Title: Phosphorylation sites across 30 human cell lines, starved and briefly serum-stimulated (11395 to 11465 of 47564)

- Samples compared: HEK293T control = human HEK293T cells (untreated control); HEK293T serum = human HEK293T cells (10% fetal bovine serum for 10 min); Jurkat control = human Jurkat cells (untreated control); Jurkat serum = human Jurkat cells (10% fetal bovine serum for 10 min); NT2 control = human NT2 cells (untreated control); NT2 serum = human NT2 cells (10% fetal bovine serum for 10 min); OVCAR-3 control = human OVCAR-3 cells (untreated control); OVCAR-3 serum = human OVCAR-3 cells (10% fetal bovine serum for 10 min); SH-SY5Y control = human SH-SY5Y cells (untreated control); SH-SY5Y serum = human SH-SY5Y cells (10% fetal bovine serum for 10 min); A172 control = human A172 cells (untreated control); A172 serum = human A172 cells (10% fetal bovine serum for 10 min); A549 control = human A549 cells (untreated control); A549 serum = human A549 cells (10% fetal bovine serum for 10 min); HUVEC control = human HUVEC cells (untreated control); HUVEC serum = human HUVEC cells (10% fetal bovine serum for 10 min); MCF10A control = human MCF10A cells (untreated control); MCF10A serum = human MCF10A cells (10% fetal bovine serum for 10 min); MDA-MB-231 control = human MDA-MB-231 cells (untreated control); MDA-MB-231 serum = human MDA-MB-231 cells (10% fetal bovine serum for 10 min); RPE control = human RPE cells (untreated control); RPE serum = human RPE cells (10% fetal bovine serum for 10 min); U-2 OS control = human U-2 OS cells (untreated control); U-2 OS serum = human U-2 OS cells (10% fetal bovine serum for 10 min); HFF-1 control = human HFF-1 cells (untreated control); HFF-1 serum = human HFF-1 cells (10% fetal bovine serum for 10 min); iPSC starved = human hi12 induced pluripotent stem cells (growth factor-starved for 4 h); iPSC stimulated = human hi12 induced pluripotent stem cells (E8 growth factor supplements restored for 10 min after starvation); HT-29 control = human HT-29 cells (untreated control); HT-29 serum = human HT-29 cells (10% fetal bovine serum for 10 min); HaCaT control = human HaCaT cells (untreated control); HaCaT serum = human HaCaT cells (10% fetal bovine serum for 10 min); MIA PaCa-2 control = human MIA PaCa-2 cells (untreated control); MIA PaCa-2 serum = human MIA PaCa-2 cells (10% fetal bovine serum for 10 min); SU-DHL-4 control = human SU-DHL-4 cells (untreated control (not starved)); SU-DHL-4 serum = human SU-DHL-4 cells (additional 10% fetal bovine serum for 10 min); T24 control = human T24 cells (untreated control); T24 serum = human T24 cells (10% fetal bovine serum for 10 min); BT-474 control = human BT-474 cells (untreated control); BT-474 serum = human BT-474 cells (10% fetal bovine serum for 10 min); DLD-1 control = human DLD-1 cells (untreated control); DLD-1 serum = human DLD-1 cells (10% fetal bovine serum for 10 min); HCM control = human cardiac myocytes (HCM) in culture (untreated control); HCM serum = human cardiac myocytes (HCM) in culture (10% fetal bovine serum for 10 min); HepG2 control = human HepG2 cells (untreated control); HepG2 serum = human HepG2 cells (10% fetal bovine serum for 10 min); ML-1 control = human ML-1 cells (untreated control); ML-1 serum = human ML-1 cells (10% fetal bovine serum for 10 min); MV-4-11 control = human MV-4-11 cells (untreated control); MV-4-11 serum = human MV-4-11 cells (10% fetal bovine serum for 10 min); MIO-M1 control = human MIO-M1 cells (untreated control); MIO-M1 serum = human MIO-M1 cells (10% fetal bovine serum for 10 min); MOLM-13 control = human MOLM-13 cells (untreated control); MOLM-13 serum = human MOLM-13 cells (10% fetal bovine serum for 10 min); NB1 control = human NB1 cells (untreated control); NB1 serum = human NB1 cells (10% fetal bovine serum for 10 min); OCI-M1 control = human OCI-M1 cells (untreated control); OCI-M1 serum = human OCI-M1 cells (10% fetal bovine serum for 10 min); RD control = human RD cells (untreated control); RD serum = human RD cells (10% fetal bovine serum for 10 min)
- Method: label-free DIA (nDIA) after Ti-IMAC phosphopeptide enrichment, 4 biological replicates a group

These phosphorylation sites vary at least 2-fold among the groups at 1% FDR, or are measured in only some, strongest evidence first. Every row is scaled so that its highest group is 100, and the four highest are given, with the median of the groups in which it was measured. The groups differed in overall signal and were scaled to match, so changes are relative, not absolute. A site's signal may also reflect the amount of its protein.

gene	residue	accession	name	levels
GRIPAP1	S747	Q4V328	GRIP1-associated protein 1	HUVEC control (100), HepG2 control (99), HepG2 serum (93), HUVEC serum (88), median of 28 (17)
SLC26A6	S755	Q9BXS9	Solute carrier family 26 member 6	HepG2 control (100), HepG2 serum (99), HEK293T control (59), MCF10A control (53), median of 60 (15)
CBFA2T2	S264	O43439	Protein CBFA2T2	SH-SY5Y serum (100), SH-SY5Y control (77), NB1 serum (73), NB1 control (68), median of 58 (12)
PAN3	S191	Q58A45	PAN2-PAN3 deadenylation complex subunit PAN3	SU-DHL-4 control (100), SU-DHL-4 serum (83), HT-29 control (80), HT-29 serum (76), median of 34 (16)
CDK16	S153	Q00536	Cyclin-dependent kinase 16	MIA PaCa-2 serum (100), HFF-1 serum (70), MIO-M1 serum (67), HCM serum (66), median of 60 (26)
SCRIB	S1226	Q14160	Protein scribble homolog	HT-29 control (100), HFF-1 control (76), A549 serum (75), A549 control (70), median of 56 (9)
EPB41L2	S548	O43491	Band 4.1-like protein 2	HepG2 control (100), HFF-1 control (98), HepG2 serum (92), RD control (74), median of 46 (12)
RGPD4	S789	Q7Z3J3	RanBP2-like and GRIP domain-containing protein 4	SU-DHL-4 control (100), SU-DHL-4 serum (92), Jurkat control (58), NT2 control (56), median of 60 (24)
NUCB1	S224	Q02818	Nucleobindin-1	HCM serum (100), HCM control (78), RPE serum (29), HepG2 control (23), median of 18 (7)
WDHD1	S367	O75717	WD repeat and HMG-box DNA-binding protein 1	NT2 serum (100), NT2 control (20), MDA-MB-231 serum (17), iPSC stimulated (15), median of 18 (2)
FBXL2	T404	Q9UKC9	F-box/LRR-repeat protein 2	HFF-1 control (100), RPE control (92), RPE serum (88), HFF-1 serum (85), median of 48 (7)
XRCC5	S318	P13010	X-ray repair cross-complementing protein 5	MOLM-13 serum (100), MOLM-13 control (95), OCI-M1 serum (32), SU-DHL-4 control (32), median of 56 (4)
TOX4	S178	O94842	TOX high mobility group box family member 4	Jurkat serum (100), U-2 OS serum (85), MDA-MB-231 serum (67), Jurkat control (65), median of 44 (39)
MAST2	S175	Q6P0Q8	Microtubule-associated serine/threonine-protein kinase 2	MIA PaCa-2 serum (100), MIO-M1 serum (79), HFF-1 serum (75), MIA PaCa-2 control (71), median of 42 (16)
SRRM2	T2738 and/or S2740	Q9UQ35	Serine/arginine repetitive matrix protein 2	NT2 control (100), Jurkat control (91), SU-DHL-4 control (87), SU-DHL-4 serum (81), median of 58 (22)
SPEN	S2126	Q96T58	Msx2-interacting protein	HEK293T control (100), HEK293T serum (89), Jurkat control (72), Jurkat serum (70), median of 60 (38)
PDCD4	S317	Q53EL6	Programmed cell death protein 4	SU-DHL-4 serum (100), SU-DHL-4 control (100), HFF-1 serum (67), HFF-1 control (62), median of 42 (18)
ARHGEF11	S1411	O15085	Rho guanine nucleotide exchange factor 11	NB1 serum (100), NB1 control (84), MCF10A control (78), ML-1 serum (76), median of 20 (13)
TRIM28	S19	Q13263	Transcription intermediary factor 1-beta	iPSC starved (100), iPSC stimulated (94), SH-SY5Y control (89), NT2 control (77), median of 60 (43)
SIPA1L1	S1116	O43166	Signal-induced proliferation-associated 1-like protein 1	HCM serum (100), OVCAR-3 serum (86), HCM control (74), HFF-1 serum (61), median of 24 (15)
COPB1	Y521	P53618	Coatomer subunit beta	SU-DHL-4 serum (100), SU-DHL-4 control (99), MV-4-11 serum (97), MV-4-11 control (95), median of 22 (8)
RASAL2	S89	Q9UJF2	Ras GTPase-activating protein nGAP	ML-1 control (100), HCM control (95), RPE control (76), MIO-M1 control (76), median of 54 (23)
ATP1A3	S643	P13637	Sodium/potassium-transporting ATPase subunit alpha-3	HepG2 serum (100), HepG2 control (91), MCF10A control (70), MCF10A serum (57), median of 60 (16)
TKT	S308	P29401	Transketolase	MCF10A control (100), A549 control (93), A549 serum (89), MCF10A serum (58), median of 44 (13)
NT5C	S182	Q8TCD5	5'(3')-deoxyribonucleotidase, cytosolic type	A549 control (100), A549 serum (86), A172 serum (50), DLD-1 serum (46), median of 60 (21)
PPP1R13B	S681	Q96KQ4	Apoptosis-stimulating of p53 protein 1	NB1 serum (100), NB1 control (98), BT-474 serum (64), BT-474 control (54), median of 38 (16)
PPP1R14C	S25	Q8TAE6	Protein phosphatase 1 regulatory subunit 14C	ML-1 control (100), OVCAR-3 control (79), HaCaT control (77), HaCaT serum (75), median of 20 (42)
STX8	S159	Q9UNK0	Syntaxin-8	HCM serum (100), MIA PaCa-2 serum (90), HCM control (80), A549 serum (76), median of 54 (15)
BRMS1L	S197	Q5PSV4	Breast cancer metastasis-suppressor 1-like protein	T24 serum (100), T24 control (88), NT2 control (84), HEK293T control (81), median of 26 (25)
RB1CC1	S629	Q8TDY2	RB1-inducible coiled-coil protein 1	RPE control (100), RPE serum (62), U-2 OS control (49), ML-1 control (48), median of 40 (25)
UNC5C	S468	O95185	Netrin receptor UNC5C	NB1 control (100), SH-SY5Y control (49), NB1 serum (45), SH-SY5Y serum (44), median of 16 (5)
EHBP1	T378	Q8NDI1	EH domain-binding protein 1	HepG2 serum (100), HepG2 control (91), A172 control (78), HCM serum (74), median of 26 (18)
RUVBL1	S29	Q9Y265	RuvB-like 1	MIA PaCa-2 control (100), MIA PaCa-2 serum (98), MDA-MB-231 serum (80), MDA-MB-231 control (75), median of 42 (24)
AKAP12	S1259	Q02952	A-kinase anchor protein 12	HCM serum (100), HCM control (93), NB1 serum (62), NB1 control (57), median of 34 (24)
TP53BP1	S523	Q12888	TP53-binding protein 1	ML-1 control (100), SH-SY5Y control (87), U-2 OS serum (79), SU-DHL-4 serum (67), median of 58 (19)
CENPC	S773	Q03188	Centromere protein C	MOLM-13 control (100), MV-4-11 serum (97), MOLM-13 serum (87), MV-4-11 control (87), median of 60 (35)
RIN1	S16	Q13671	Ras and Rab interactor 1	RPE serum (100), RPE control (92), HFF-1 serum (77), MCF10A serum (68), median of 26 (21)
RBM23	S3	Q86U06	Probable RNA-binding protein 23	U-2 OS control (100), U-2 OS serum (56), HFF-1 control (49), HFF-1 serum (28), median of 36 (5)
TPR	S1185	P12270	Nucleoprotein TPR	NT2 serum (100), MDA-MB-231 serum (97), NT2 control (91), iPSC stimulated (90), median of 56 (40)
ABLIM1	S655	O14639	Actin-binding LIM protein 1	U-2 OS control (100), U-2 OS serum (80), HT-29 serum (74), HT-29 control (73), median of 56 (33)
MARK3	T549	P27448	MAP/microtubule affinity-regulating kinase 3	SH-SY5Y control (100), SH-SY5Y serum (82), HCM control (63), BT-474 control (63), median of 58 (19)
NCBP3	T413	Q53F19	Nuclear cap-binding protein subunit 3	HEK293T control (100), NT2 control (96), SH-SY5Y control (85), Jurkat control (83), median of 52 (37)
SMPD4	S169	Q9NXE4	Sphingomyelin phosphodiesterase 4	MCF10A control (100), HepG2 serum (78), HT-29 control (73), MCF10A serum (71), median of 58 (32)
YAP1	S61	P46937	Transcriptional coactivator YAP1	RPE serum (100), HFF-1 control (88), RPE control (71), MCF10A serum (69), median of 52 (18)
NUP214	S1023	P35658	Nuclear pore complex protein Nup214	HFF-1 serum (100), RPE serum (81), MIO-M1 serum (78), U-2 OS serum (74), median of 60 (17)
MAP4K4	T828	O95819	Mitogen-activated protein kinase kinase kinase kinase 4	iPSC stimulated (100), RD serum (96), iPSC starved (78), RD control (71), median of 46 (12)
TRAM2	S346	Q15035	Translocating chain-associated membrane protein 2	HCM serum (100), HCM control (91), MIO-M1 serum (75), HUVEC control (59), median of 36 (8)
DOCK8	S948	Q8NF50	Dedicator of cytokinesis protein 8	MV-4-11 serum (100), MV-4-11 control (95), OCI-M1 serum (95), OCI-M1 control (81), median of 12 (67)
NOC3L	S787	Q8WTT2	Nucleolar complex protein 3 homolog	OCI-M1 control (100), OCI-M1 serum (95), DLD-1 serum (88), DLD-1 control (79), median of 54 (16)
MAML3	S364	Q96JK9	Mastermind-like protein 3	SH-SY5Y serum (100), SH-SY5Y control (78), NB1 serum (50), NB1 control (47), median of 26 (11)
MDC1	T1548	Q14676	Mediator of DNA damage checkpoint protein 1	MOLM-13 serum (100), MOLM-13 control (100), DLD-1 control (92), HEK293T serum (90), median of 60 (35)
PARVB	T28	Q9HBI1	Beta-parvin	HFF-1 control (100), RPE control (67), HCM control (66), T24 control (66), median of 34 (18)
THRAP3	T874	Q9Y2W1	Thyroid hormone receptor-associated protein 3	iPSC stimulated (100), iPSC starved (64), Jurkat control (62), Jurkat serum (56), median of 44 (17)
KIAA1217	T552	Q5T5P2	Sickle tail protein homolog	MCF10A control (100), MCF10A serum (74), HepG2 control (53), HepG2 serum (46), median of 38 (11)
PLEKHN1	S393	Q494U1	Pleckstrin homology domain-containing family N member 1	ML-1 control (100), RPE control (98), DLD-1 control (88), RPE serum (87), median of 34 (49)
WAPL	S226	Q7Z5K2	Wings apart-like protein homolog	HEK293T control (100), NT2 control (93), SU-DHL-4 serum (88), SU-DHL-4 control (84), median of 60 (40)
ZBTB21	S983	Q9ULJ3	Zinc finger and BTB domain-containing protein 21	Jurkat control (100), Jurkat serum (98), BT-474 control (76), HEK293T control (68), median of 60 (24)
BRAP	S52	Q7Z569	BRCA1-associated protein	Jurkat serum (100), Jurkat control (93), iPSC starved (73), OVCAR-3 control (71), median of 40 (15)
CDCA2	T603	Q69YH5	Cell division cycle-associated protein 2	OVCAR-3 control (100), U-2 OS control (92), iPSC starved (74), iPSC stimulated (73), median of 36 (23)
INCENP	S263	Q9NQS7	Inner centromere protein	Jurkat control (100), Jurkat serum (94), iPSC stimulated (86), T24 control (79), median of 60 (37)
WDFY3	S2278	Q8IZQ1	WD repeat and FYVE domain-containing protein 3	HUVEC control (100), HUVEC serum (90), HFF-1 serum (80), HCM serum (61), median of 56 (17)
NR2C1	T218	P13056	Nuclear receptor subfamily 2 group C member 1	ML-1 serum (100), iPSC stimulated (75), T24 control (68), ML-1 control (66), median of 18 (22)
SIN3B	S1003	O75182	Paired amphipathic helix protein Sin3b	A172 serum (100), A172 control (93), MDA-MB-231 serum (73), NB1 serum (63), median of 56 (22)
CDC6	S74	Q99741	Cell division control protein 6 homolog	iPSC stimulated (100), iPSC starved (62), OCI-M1 control (52), OCI-M1 serum (32), median of 40 (5)
UBAP2	Y628	Q5T6F2	Ubiquitin-associated protein 2	iPSC stimulated (100), OVCAR-3 serum (98), iPSC starved (95), T24 control (67), median of 58 (17)
EHBP1	S964	Q8NDI1	EH domain-binding protein 1	A549 serum (100), A549 control (98), MDA-MB-231 serum (91), T24 control (89), median of 60 (44)
NHSL3	S96	Q9P206	NHS-like protein 3	OVCAR-3 serum (100), HaCaT serum (80), U-2 OS serum (71), OVCAR-3 control (69), median of 34 (12)
SLC29A1	S269	Q99808	Equilibrative nucleoside transporter 1	iPSC stimulated (100), iPSC starved (97), U-2 OS serum (90), MDA-MB-231 serum (80), median of 44 (33)
PCM1	S1231	Q15154	Pericentriolar material 1 protein	HCM serum (100), MOLM-13 control (90), MOLM-13 serum (87), MV-4-11 control (81), median of 60 (28)
ARHGAP42	S714	A6NI28	Rho GTPase-activating protein 42	iPSC starved (100), iPSC stimulated (76), HaCaT control (29), NT2 serum (25), median of 26 (4)
DISP1	S1350	Q96F81	Protein dispatched homolog 1	HCM serum (100), HCM control (89), ML-1 control (56), RPE control (55), median of 40 (23)